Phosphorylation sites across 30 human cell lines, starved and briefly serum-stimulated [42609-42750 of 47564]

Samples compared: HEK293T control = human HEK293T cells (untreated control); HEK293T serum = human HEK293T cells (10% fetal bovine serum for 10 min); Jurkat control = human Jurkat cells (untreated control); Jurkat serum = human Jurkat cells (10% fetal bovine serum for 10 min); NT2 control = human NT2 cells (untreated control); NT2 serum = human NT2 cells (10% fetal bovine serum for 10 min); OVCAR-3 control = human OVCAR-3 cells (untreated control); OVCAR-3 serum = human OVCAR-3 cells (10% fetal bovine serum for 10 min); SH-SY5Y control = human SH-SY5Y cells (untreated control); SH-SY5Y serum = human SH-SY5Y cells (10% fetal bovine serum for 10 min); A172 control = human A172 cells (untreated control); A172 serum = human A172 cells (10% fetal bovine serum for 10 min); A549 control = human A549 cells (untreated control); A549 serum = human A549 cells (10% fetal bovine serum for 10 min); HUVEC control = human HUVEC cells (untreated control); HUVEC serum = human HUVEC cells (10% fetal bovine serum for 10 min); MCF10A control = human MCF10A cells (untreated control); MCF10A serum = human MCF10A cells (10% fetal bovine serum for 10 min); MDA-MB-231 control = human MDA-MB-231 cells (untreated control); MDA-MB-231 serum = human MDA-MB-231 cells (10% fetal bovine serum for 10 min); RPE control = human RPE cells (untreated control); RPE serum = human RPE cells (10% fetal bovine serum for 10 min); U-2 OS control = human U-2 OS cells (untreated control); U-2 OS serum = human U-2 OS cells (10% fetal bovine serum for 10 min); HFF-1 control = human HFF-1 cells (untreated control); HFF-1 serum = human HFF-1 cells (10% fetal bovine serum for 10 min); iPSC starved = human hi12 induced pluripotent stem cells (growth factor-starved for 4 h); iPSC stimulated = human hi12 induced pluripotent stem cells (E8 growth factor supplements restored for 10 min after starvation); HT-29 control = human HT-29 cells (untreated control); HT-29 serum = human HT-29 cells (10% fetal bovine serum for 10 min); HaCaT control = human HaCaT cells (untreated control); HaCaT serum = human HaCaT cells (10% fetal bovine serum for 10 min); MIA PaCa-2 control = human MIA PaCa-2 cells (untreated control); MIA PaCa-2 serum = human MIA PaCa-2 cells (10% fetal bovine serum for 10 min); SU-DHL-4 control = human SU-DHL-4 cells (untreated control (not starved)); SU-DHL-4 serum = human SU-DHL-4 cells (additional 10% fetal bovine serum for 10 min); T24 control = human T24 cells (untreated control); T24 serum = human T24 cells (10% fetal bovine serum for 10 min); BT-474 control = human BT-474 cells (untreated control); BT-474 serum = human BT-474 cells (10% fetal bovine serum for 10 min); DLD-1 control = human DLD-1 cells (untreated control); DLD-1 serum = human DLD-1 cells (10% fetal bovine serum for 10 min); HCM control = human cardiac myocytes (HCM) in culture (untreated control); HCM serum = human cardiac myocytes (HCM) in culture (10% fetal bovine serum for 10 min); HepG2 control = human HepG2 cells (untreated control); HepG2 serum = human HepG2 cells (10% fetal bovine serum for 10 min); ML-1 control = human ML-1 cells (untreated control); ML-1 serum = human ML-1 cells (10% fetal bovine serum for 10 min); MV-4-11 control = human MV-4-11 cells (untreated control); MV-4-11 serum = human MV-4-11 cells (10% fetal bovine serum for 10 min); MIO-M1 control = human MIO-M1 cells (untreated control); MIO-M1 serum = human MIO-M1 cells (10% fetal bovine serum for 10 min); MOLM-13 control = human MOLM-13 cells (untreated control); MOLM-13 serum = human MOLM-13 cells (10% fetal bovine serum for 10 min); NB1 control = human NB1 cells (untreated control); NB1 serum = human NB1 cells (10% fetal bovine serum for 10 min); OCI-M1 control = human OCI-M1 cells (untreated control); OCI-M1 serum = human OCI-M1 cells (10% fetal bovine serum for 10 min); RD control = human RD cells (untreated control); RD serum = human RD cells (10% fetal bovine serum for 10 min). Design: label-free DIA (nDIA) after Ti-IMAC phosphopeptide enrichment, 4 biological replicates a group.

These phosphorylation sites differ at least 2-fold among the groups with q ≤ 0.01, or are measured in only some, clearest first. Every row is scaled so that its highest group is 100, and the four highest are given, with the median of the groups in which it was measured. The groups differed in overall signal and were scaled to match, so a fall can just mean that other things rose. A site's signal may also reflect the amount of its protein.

- AP3B1 T661 – AP-3 complex subunit beta-1 [O00203]	T24 control (100), HaCaT control (91), HT-29 serum (85), HEK293T control (83), median of 10 (64)
- CEP170 S1210 – Centrosomal protein of 170 kDa [Q5SW79]	HEK293T control (100), OCI-M1 control (82), HEK293T serum (75), OCI-M1 serum (49), median of 14 (17)
- VRK3 S136 – Serine/threonine-protein kinase VRK3 [Q8IV63]	SU-DHL-4 control (100), HaCaT serum (91), HaCaT control (71), SU-DHL-4 serum (46), median of 10 (30)
- FAM184B S902 – Protein FAM184B [Q9ULE4]	BT-474 control (100), BT-474 serum (59), iPSC stimulated (17), iPSC starved (11)
- SHANK2 S1028 – SH3 and multiple ankyrin repeat domains protein 2 [Q9UPX8]	BT-474 control (100), HepG2 control (27), BT-474 serum (12), HepG2 serum (10)
- WIZ T1034 – Protein Wiz [O95785]	U-2 OS control (100), OCI-M1 control (16), U-2 OS serum (15), OCI-M1 serum (6)
- INAVA T391 – Innate immunity activator protein [Q3KP66]	A549 control (100), DLD-1 control (86), A549 serum (72), DLD-1 serum (65), median of 8 (60)
- CDC25A S88 – M-phase inducer phosphatase 1 [P30304]	iPSC stimulated (100), iPSC starved (62), OCI-M1 serum (18), OCI-M1 control (12)
- PARVB S39 – Beta-parvin [Q9HBI1]	MCF10A serum (100), MCF10A control (16), HEK293T control (8), HEK293T serum (4)
- YWHAB S116 – 14-3-3 protein beta/alpha [P31946]	BT-474 control (100), HT-29 serum (31), BT-474 serum (10), HT-29 control (7)
- ANKRD27 T455 – Ankyrin repeat domain-containing protein 27 [Q96NW4]	HUVEC serum (100), HUVEC control (10)
- ARHGEF7 T225 – Rho guanine nucleotide exchange factor 7 [Q14155]	MDA-MB-231 serum (100), MDA-MB-231 control (95), HaCaT control (29), HaCaT serum (21), median of 8 (19)
- IL6ST S820 – Interleukin-6 receptor subunit beta [P40189]	MIA PaCa-2 control (100), BT-474 control (30), BT-474 serum (10), MIA PaCa-2 serum (4)
- FLNB S1602 – Filamin-B [O75369]	MV-4-11 serum (100), MDA-MB-231 control (65), MDA-MB-231 serum (36), MV-4-11 control (24), median of 6 (24)
- HAUS5 S479 – HAUS augmin-like complex subunit 5 [O94927]	MOLM-13 control (100), Jurkat serum (52), Jurkat control (47), MOLM-13 serum (20), median of 6 (20)
- DNAJC6 Y728 – Auxilin [O75061]	A172 control (100), RPE serum (99), BT-474 serum (94), A172 serum (92), median of 8 (61)
- EIF4ENIF1 T9 – Eukaryotic translation initiation factor 4E transporter [Q9NRA8]	RD serum (100), RD control (9)
- VPS35 Y507 – Vacuolar protein sorting-associated protein 35 [Q96QK1]	MV-4-11 serum (100), MV-4-11 control (85), SU-DHL-4 control (16), SU-DHL-4 serum (14)
- KCTD9 S11 – BTB/POZ domain-containing protein KCTD9 [Q7L273]	MOLM-13 serum (100), MIA PaCa-2 serum (45), A172 serum (42), MIA PaCa-2 control (38), median of 16 (26)
- DBF4 Y637 – Protein DBF4 homolog A [Q9UBU7]	MOLM-13 control (100), MV-4-11 control (69), MV-4-11 serum (58), MOLM-13 serum (6)
- DTL S85 – Denticleless protein homolog [Q9NZJ0]	OCI-M1 control (100), OCI-M1 serum (57), SU-DHL-4 control (48), SU-DHL-4 serum (32), median of 6 (32)
- NHS S1542 – Actin remodeling regulator NHS [Q6T4R5]	DLD-1 serum (100), DLD-1 control (6)
- SYNPO2 Y933 – Synaptopodin-2 [Q9UMS6]	A549 serum (100), A549 control (57), OVCAR-3 serum (55), RD control (43), median of 10 (33)
- LRRK2 S955 – Leucine-rich repeat serine/threonine-protein kinase 2 [Q5S007]	A549 serum (100), A549 control (10)
- CARF S140 – Calcium-responsive transcription factor [Q8N187]	HCM serum (100), HCM control (5)
- CLIC4 S31 – Chloride intracellular channel protein 4 [Q9Y696]	HT-29 control (100), HT-29 serum (61), T24 serum (44), NT2 control (26), median of 10 (20)
- PHLPP2 S1213 – PH domain leucine-rich repeat-containing protein phosphatase 2 [Q6ZVD8]	HEK293T control (100), HEK293T serum (81), T24 serum (60), BT-474 control (24), median of 8 (14)
- NBEA S1221 – Neurobeachin [Q8NFP9]	NB1 control (100), NB1 serum (36), BT-474 serum (18), BT-474 control (6)
- CORO1A T252 – Coronin-1A [P31146]	MV-4-11 serum (100), MV-4-11 control (96), SU-DHL-4 serum (16), SU-DHL-4 control (8)
- MIDN S212 – Midnolin [Q504T8]	ML-1 serum (100), MIA PaCa-2 serum (74), MIA PaCa-2 control (12), ML-1 control (7)
- TOPBP1 S734 – DNA topoisomerase 2-binding protein 1 [Q92547]	iPSC starved (100), iPSC stimulated (78), BT-474 control (28), BT-474 serum (13)
- SPTAN1 S1990 – Spectrin alpha chain, non-erythrocytic 1 [Q13813]	RPE control (100), HUVEC control (84), HUVEC serum (79), A549 serum (45), median of 12 (36)
- FOXO1 T24 – Forkhead box protein O1 [Q12778]	iPSC stimulated (100), MCF10A control (77), iPSC starved (60), MCF10A serum (55), median of 10 (44)
- PRKAA2 S345 – 5'-AMP-activated protein kinase catalytic subunit alpha-2 [P54646]	HEK293T serum (100), NT2 serum (80), iPSC starved (73), iPSC stimulated (59), median of 16 (31)
- SETD5 Y1232 – Histone-lysine N-methyltransferase SETD5 [Q9C0A6]	HaCaT control (100), MIA PaCa-2 serum (62), SU-DHL-4 serum (60), MIA PaCa-2 control (48), median of 6 (48)
- TPP2 T1211 – Tripeptidyl-peptidase 2 [P29144]	A549 control (100), A549 serum (78), HCM control (12), HCM serum (6)
- FHDC1 S650 – FH2 domain-containing protein 1 [Q9C0D6]	OVCAR-3 control (100), iPSC starved (63), NT2 control (58), NT2 serum (36), median of 6 (36)
- TRIO S520 – Triple functional domain protein [O75962]	NB1 control (100), NB1 serum (7)
- ADGRE5 S808 – Adhesion G protein-coupled receptor E5 [P48960]	MV-4-11 serum (100), MV-4-11 control (6)
- GRB7 T23 – Growth factor receptor-bound protein 7 [Q14451]	BT-474 control (100), BT-474 serum (96), HepG2 serum (18), HepG2 control (15)
- THOC6 T250 – THO complex subunit 6 [Q86W42]	OCI-M1 control (100), OCI-M1 serum (94), MOLM-13 serum (18), MOLM-13 control (10)
- TMCC1 S392 – Transmembrane and coiled-coil domains protein 1 [O94876]	U-2 OS serum (100), A172 serum (54), A172 control (34), OVCAR-3 serum (30), median of 6 (30)
- ERCC1 S259 – DNA excision repair protein ERCC-1 [P07992]	MIO-M1 control (100), MIA PaCa-2 control (96), SU-DHL-4 serum (91), SU-DHL-4 control (85), median of 20 (61)
- LARP4B S562 – La-related protein 4B [Q92615]	MIA PaCa-2 control (100), RPE control (57), RPE serum (47), MIA PaCa-2 serum (38), median of 6 (38)
- DHX9 S1139 – ATP-dependent RNA helicase A [Q08211]	ML-1 serum (100), A172 control (38), RD serum (18), ML-1 control (9), median of 6 (9)
- EZH2 S412 – Histone-lysine N-methyltransferase EZH2 [Q15910]	HEK293T control (100), SH-SY5Y control (87), OVCAR-3 control (80), OVCAR-3 serum (55), median of 10 (40)
- RSF1 S1325 – Remodeling and spacing factor 1 [Q96T23]	OVCAR-3 serum (100), U-2 OS control (12), OVCAR-3 control (11), U-2 OS serum (5)
- COBL T935 – Protein cordon-bleu [O75128]	iPSC starved (100), iPSC stimulated (70), HaCaT serum (58), RD serum (45), median of 10 (33)
- AFF4 S680 – AF4/FMR2 family member 4 [Q9UHB7]	NT2 serum (100), Jurkat serum (67), Jurkat control (53), RD serum (50), median of 8 (45)
- MAN1A1 S11 – Mannosyl-oligosaccharide 1,2-alpha-mannosidase IA [P33908]	DLD-1 control (100), DLD-1 serum (9)
- GOT2 Y420 – Aspartate aminotransferase, mitochondrial [P00505]	HT-29 control (100), T24 control (71), HT-29 serum (58), T24 serum (40), median of 6 (40)
- EEPD1 S200 – Endonuclease/exonuclease/phosphatase family domain-containing protein 1 [Q7L9B9]	SU-DHL-4 serum (100), SU-DHL-4 control (60), HT-29 control (20), HT-29 serum (11)
- ALMS1 S1968 – Centrosome-associated protein ALMS1 [Q8TCU4]	Jurkat serum (100), MDA-MB-231 control (92), Jurkat control (84), iPSC starved (59), median of 16 (35)
- PEAK1 S486 – Inactive tyrosine-protein kinase PEAK1 [Q9H792]	NB1 serum (100), NB1 control (83), OVCAR-3 serum (36), OVCAR-3 control (8)
- ABR Y854 – Active breakpoint cluster region-related protein [Q12979]	HFF-1 control (100), RPE control (56), RPE serum (48), HFF-1 serum (25), median of 8 (21)
- COG6 S648 – Conserved oligomeric Golgi complex subunit 6 [Q9Y2V7]	MOLM-13 serum (100), MOLM-13 control (47), HT-29 control (43), HT-29 serum (7)
- PIP5K1A Y49 – Phosphatidylinositol 4-phosphate 5-kinase type-1 alpha [Q99755]	iPSC starved (100), A172 serum (79), NB1 control (61), iPSC stimulated (46), median of 10 (28)
- RPRD2 S936 – Regulation of nuclear pre-mRNA domain-containing protein 2 [Q5VT52]	NT2 serum (100), iPSC stimulated (77), iPSC starved (63), BT-474 serum (43), median of 10 (27)
- LPXN S208 – Leupaxin [O60711]	MV-4-11 control (100), Jurkat control (94), MV-4-11 serum (78), SU-DHL-4 control (50), median of 6 (50)
- DENND4C S1285 – DENN domain-containing protein 4C [Q5VZ89]	DLD-1 control (100), DLD-1 serum (90), SU-DHL-4 serum (43), NB1 control (34), median of 6 (34)
- NSD1 S780 – Histone-lysine N-methyltransferase, H3 lysine-36 specific [Q96L73]	HEK293T control (100), HEK293T serum (57), iPSC starved (48), iPSC stimulated (44), median of 10 (28)
- FAN1 S317 – Fanconi-associated nuclease 1 [Q9Y2M0]	HEK293T control (100), NT2 control (87), SH-SY5Y control (43), HEK293T serum (21), median of 6 (21)
- PLEKHH1 T320 – Pleckstrin homology domain-containing family H member 1 [Q9ULM0]	iPSC stimulated (100), iPSC starved (94), OVCAR-3 control (12), OVCAR-3 serum (11)
- YAP1 T77 – Transcriptional coactivator YAP1 [P46937]	HFF-1 serum (100), ML-1 serum (57), T24 serum (20), T24 control (7), median of 6 (7)
- IREB2 Y259 – Iron-responsive element-binding protein 2 [P48200]	OVCAR-3 serum (100), OVCAR-3 control (5)
- DSP S1658 – Desmoplakin [P15924]	HaCaT serum (100), MCF10A control (68), MCF10A serum (23), OVCAR-3 control (18), median of 6 (18)
- ACTN4 T840 – Alpha-actinin-4 [O43707]	HUVEC serum (100), HUVEC control (9)
- EFR3B T683 – Protein EFR3 homolog B [Q9Y2G0]	HEK293T control (100), SH-SY5Y serum (33), SH-SY5Y control (7), HEK293T serum (5)
- MYO1G S695 – Unconventional myosin-Ig [B0I1T2]	MV-4-11 serum (100), MV-4-11 control (91), Jurkat control (33), MOLM-13 serum (29), median of 6 (29)
- ZBTB4 Y522 – Zinc finger and BTB domain-containing protein 4 [Q9P1Z0]	HaCaT control (100), HaCaT serum (6)
- LATS1 Y277 – Serine/threonine-protein kinase LATS1 [O95835]	HT-29 serum (100), A172 control (50), HT-29 control (16), MDA-MB-231 serum (10), median of 6 (10)
- ARHGAP1 S223 – Rho GTPase-activating protein 1 [Q07960]	HCM control (100), OVCAR-3 control (27), HUVEC control (27), HCM serum (16), median of 6 (16)
- WDR91 S288 – WD repeat-containing protein 91 [A4D1P6]	HEK293T control (100), NB1 control (80), MIO-M1 control (66), MOLM-13 control (62), median of 12 (23)
- LRBA S1651 – Lipopolysaccharide-responsive and beige-like anchor protein [P50851]	OCI-M1 control (100), OCI-M1 serum (70), Jurkat serum (38), Jurkat control (10)
- FAM53C S86 – Protein FAM53C [Q9NYF3]	OCI-M1 control (100), Jurkat serum (97), RD control (87), OCI-M1 serum (79), median of 8 (78)
- BDP1 S1781 – Transcription factor TFIIIB component B'' homolog [A6H8Y1]	OCI-M1 control (100), SU-DHL-4 serum (81), HepG2 serum (72), SU-DHL-4 control (48), median of 18 (32)
- NSD3 S590 – Histone-lysine N-methyltransferase NSD3 [Q9BZ95]	SU-DHL-4 serum (100), SU-DHL-4 control (4)
- ATP2B1 S1192 – Plasma membrane calcium-transporting ATPase 1 [P20020]	HFF-1 serum (100), MDA-MB-231 serum (98), HFF-1 control (87), MIO-M1 control (59), median of 6 (59)
- ARHGAP6 S67 – Rho GTPase-activating protein 6 [O43182]	HCM serum (100), SH-SY5Y serum (55), SH-SY5Y control (35), HCM control (10)
- DDIT4 S16 – DNA damage-inducible transcript 4 protein [Q9NX09]	HEK293T control (100), A549 control (65), HEK293T serum (30), A549 serum (9)
- IKZF5 T233 – Zinc finger protein Pegasus [Q9H5V7]	NB1 serum (100), NB1 control (7)
- TOR1AIP2 S163 – Torsin-1A-interacting protein 2 [Q8NFQ8]	OCI-M1 serum (100), OCI-M1 control (99), OVCAR-3 serum (98), OVCAR-3 control (13)
- NUP42 S82 – Nucleoporin NUP42 [O15504]	HEK293T control (100), BT-474 control (58), HT-29 control (45), HEK293T serum (20), median of 8 (17)
- CLASP2 S352 – CLIP-associating protein 2 [O75122]	SH-SY5Y control (100), SH-SY5Y serum (26), OVCAR-3 control (9), OVCAR-3 serum (8)
- VIL1 S735 – Villin-1 [P09327]	HepG2 serum (100), HepG2 control (97), HT-29 control (34), HT-29 serum (26)
- PRICKLE1 S315 – Prickle-like protein 1 [Q96MT3]	NT2 serum (100), NT2 control (56), OVCAR-3 serum (50), OVCAR-3 control (33), median of 8 (19)
- MSN Y116 – Moesin [P26038]	MOLM-13 serum (100), MV-4-11 serum (89), MOLM-13 control (69), MV-4-11 control (67), median of 8 (30)
- ANKRD12 S67 – Ankyrin repeat domain-containing protein 12 [Q6UB98]	MV-4-11 control (100), RD control (85), MV-4-11 serum (72), MOLM-13 serum (59), median of 18 (29)
- LYSMD1 S5 – LysM and putative peptidoglycan-binding domain-containing protein 1 [Q96S90]	MDA-MB-231 control (100), OVCAR-3 serum (96), A172 serum (91), MDA-MB-231 serum (45), median of 8 (37)
- CLIP1 S197 – CAP-Gly domain-containing linker protein 1 [P30622]	iPSC starved (100), iPSC stimulated (8)
- KMT2A S3057 – Histone-lysine N-methyltransferase 2A [Q03164]	SU-DHL-4 control (100), HFF-1 serum (55), HFF-1 control (42), SU-DHL-4 serum (10)
- UBE2N S96 – Ubiquitin-conjugating enzyme E2 N [P61088]	OCI-M1 serum (100), Jurkat serum (78), Jurkat control (56), MDA-MB-231 serum (48), median of 6 (48)
- BAIAP2L2 S272 – BAR/IMD domain-containing adapter protein 2-like 2 [Q6UXY1]	A549 serum (100), HT-29 control (91), HT-29 serum (80), A549 control (75), median of 6 (75)
- UBR4 S1947 – E3 ubiquitin-protein ligase UBR4 [Q5T4S7]	MIO-M1 control (100), MIO-M1 serum (66), ML-1 control (36), DLD-1 serum (33), median of 8 (21)
- SRC Y530 – Proto-oncogene tyrosine-protein kinase Src [P12931]	A549 control (100), U-2 OS serum (63), A549 serum (30), U-2 OS control (8)
- SEC23A T43 – Protein transport protein Sec23A [Q15436]	SU-DHL-4 control (100), SU-DHL-4 serum (68), HepG2 serum (21), HepG2 control (13), median of 6 (13)
- EPB41L4A T382 – Band 4.1-like protein 4A [Q9HCS5]	MCF10A serum (100), MCF10A control (62), NB1 control (57), T24 serum (34), median of 8 (32)
- MGA T1558 – MAX gene-associated protein [Q8IWI9]	Jurkat control (100), Jurkat serum (81), SH-SY5Y control (21), SH-SY5Y serum (7)
- GEN1 S802 – Flap endonuclease GEN homolog 1 [Q17RS7]	T24 control (100), HEK293T control (98), Jurkat serum (84), HCM control (80), median of 8 (65)
- ZNF101 S433 – Zinc finger protein 101 [Q8IZC7]	OCI-M1 serum (100), OCI-M1 control (66), MOLM-13 control (21), MOLM-13 serum (19)
- NCK1 T48 – SH2/SH3 adapter protein NCK1 [P16333]	OVCAR-3 control (100), OVCAR-3 serum (36), RD serum (26), SH-SY5Y serum (15), median of 6 (15)
- MPP1 Y48 – 55 kDa erythrocyte membrane protein [Q00013]	MDA-MB-231 control (100), HUVEC control (86), HUVEC serum (82), Jurkat control (77), median of 8 (75)
- FBXL18 S464 – F-box/LRR-repeat protein 18 [Q96ME1]	SU-DHL-4 control (100), SU-DHL-4 serum (69), HaCaT control (48), ML-1 control (46), median of 12 (21)
- SEMA4B T780 – Semaphorin-4B [Q9NPR2]	ML-1 serum (100), MCF10A serum (17), ML-1 control (13), MCF10A control (5)
- CDK11B S285 – Cyclin-dependent kinase 11B [P21127]	MV-4-11 serum (100), OVCAR-3 serum (84), OVCAR-3 control (74), MDA-MB-231 serum (49), median of 12 (20)
- TMOD3 S155 – Tropomodulin-3 [Q9NYL9]	HT-29 serum (100), HT-29 control (89), DLD-1 control (69), DLD-1 serum (6)
- FLNC S2181 – Filamin-C [Q14315]	U-2 OS serum (100), U-2 OS control (6)
- PTPRM Y795 – Receptor-type tyrosine-protein phosphatase mu [P28827]	MCF10A control (100), MCF10A serum (75), RPE serum (20), RPE control (13)
- TNS2 Y838 – Tensin-2 [Q63HR2]	DLD-1 control (100), DLD-1 serum (29), HEK293T control (12), HEK293T serum (10)
- GLI3 S313 – Transcriptional activator GLI3 [P10071]	NT2 control (100), U-2 OS control (32), U-2 OS serum (16), NT2 serum (5)
- KIF26B S1500 – Kinesin-like protein KIF26B [Q2KJY2]	NB1 serum (100), NB1 control (92), SH-SY5Y serum (32), SH-SY5Y control (28)
- NUP98 T553 – Nuclear pore complex protein Nup98-Nup96 [P52948]	HEK293T control (100), T24 control (81), MDA-MB-231 control (78), MDA-MB-231 serum (72), median of 22 (32)
- STX18 S191 – Syntaxin-18 [Q9P2W9]	NT2 control (100), NT2 serum (5)
- IMMT T587 – MICOS complex subunit MIC60 [Q16891]	ML-1 control (100), MOLM-13 control (84), MOLM-13 serum (60), ML-1 serum (5)
- ACIN1 S513 – Apoptotic chromatin condensation inducer in the nucleus [Q9UKV3]	OVCAR-3 control (100), OVCAR-3 serum (82), BT-474 serum (69), MIA PaCa-2 control (68), median of 20 (35)
- MLIP S146 – Muscular LMNA-interacting protein [Q5VWP3]	RD serum (100), RD control (65), HUVEC serum (36), HUVEC control (14)
- ARHGAP30 S327 – Rho GTPase-activating protein 30 [Q7Z6I6]	SU-DHL-4 serum (100), SU-DHL-4 control (79), MV-4-11 control (51), MOLM-13 serum (51), median of 8 (50)
- NUP88 S46 – Nuclear pore complex protein Nup88 [Q99567]	SU-DHL-4 control (100), HT-29 control (86), SH-SY5Y control (78), SU-DHL-4 serum (55), median of 8 (49)
- POLR2A Y1930 – DNA-directed RNA polymerase II subunit RPB1 [P24928]	DLD-1 control (100), OCI-M1 serum (75), OCI-M1 control (43), MV-4-11 serum (26), median of 6 (26)
- CWF19L2 S343 – CWF19-like protein 2 [Q2TBE0]	SH-SY5Y serum (100), SH-SY5Y control (7)
- RALGPS2 S443 – Ras-specific guanine nucleotide-releasing factor RalGPS2 [Q86X27]	RD control (100), RD serum (8)
- NUP42 T296 – Nucleoporin NUP42 [O15504]	MIA PaCa-2 serum (100), MIA PaCa-2 control (79), RPE serum (14), RPE control (10)
- TASOR S633 – Protein TASOR [Q9UK61]	MOLM-13 control (100), MOLM-13 serum (78), Jurkat control (24), Jurkat serum (4)
- ZNF746 Y402 – Zinc finger protein 746 [Q6NUN9]	SU-DHL-4 control (100), SU-DHL-4 serum (81), MOLM-13 serum (72), MOLM-13 control (69), median of 10 (25)
- NIBAN2 Y593 – Protein Niban 2 [Q96TA1]	A172 serum (100), MDA-MB-231 serum (58), MDA-MB-231 control (41), A172 control (39), median of 6 (39)
- HDAC7 T301 – Histone deacetylase 7 [Q8WUI4]	MIO-M1 serum (100), MIO-M1 control (24), HCM control (16), HCM serum (10)
- TMF1 T401 – TATA element modulatory factor [P82094]	HUVEC control (100), MCF10A control (83), MIO-M1 control (80), HFF-1 control (75), median of 60 (44)
- KANSL2 T17 – KAT8 regulatory NSL complex subunit 2 [Q9H9L4]	Jurkat serum (100), Jurkat control (99), NB1 control (94), NB1 serum (91), median of 12 (46)
- DOCK9 S1288 – Dedicator of cytokinesis protein 9 [Q9BZ29]	T24 control (100), ML-1 serum (64), ML-1 control (19), T24 serum (4)
- RIC1 S1172 – Guanine nucleotide exchange factor subunit RIC1 [Q4ADV7]	MCF10A serum (100), MIA PaCa-2 serum (62), HUVEC serum (52), MIA PaCa-2 control (10), median of 6 (10)
- SLITRK5 Y833 – SLIT and NTRK-like protein 5 [O94991]	OVCAR-3 serum (100), OVCAR-3 control (11)
- ARHGAP4 S842 – Rho GTPase-activating protein 4 [P98171]	MV-4-11 serum (100), OCI-M1 control (39), OCI-M1 serum (39), MV-4-11 control (32), median of 6 (32)
- CDK13 T1034 – Cyclin-dependent kinase 13 [Q14004]	NB1 serum (100), NB1 control (93), ML-1 serum (10), ML-1 control (8)
- POM121C S76 – Nuclear envelope pore membrane protein POM 121C [A8CG34]	HEK293T serum (100), HEK293T control (6)
- TELO2 S60 – Telomere length regulation protein TEL2 homolog [Q9Y4R8]	OCI-M1 control (100), OCI-M1 serum (40), MOLM-13 control (18), MOLM-13 serum (12)
- KCTD3 T795 – BTB/POZ domain-containing protein KCTD3 [Q9Y597]	MOLM-13 serum (100), MOLM-13 control (9)
- VSIG2 Y278 – V-set and immunoglobulin domain-containing protein 2 [Q96IQ7]	HT-29 control (100), HT-29 serum (7)
- DOCK1 S1763 – Dedicator of cytokinesis protein 1 [Q14185]	MCF10A serum (100), MCF10A control (5)
- STAC S255 – SH3 and cysteine-rich domain-containing protein [Q99469]	ML-1 serum (100), MIO-M1 serum (98), ML-1 control (30), MIO-M1 control (9)
- AP1AR T178 – AP-1 complex-associated regulatory protein [Q63HQ0]	RD serum (100), RD control (98), SH-SY5Y serum (70), SH-SY5Y control (15)
- FZR1 S70 – Fizzy-related protein homolog [Q9UM11]	T24 control (100), T24 serum (85), HaCaT control (61), SU-DHL-4 control (25), median of 8 (22)
- SBF2 S1130 – Myotubularin-related protein 13 [Q86WG5]	U-2 OS control (100), HFF-1 serum (93), U-2 OS serum (78), HFF-1 control (10)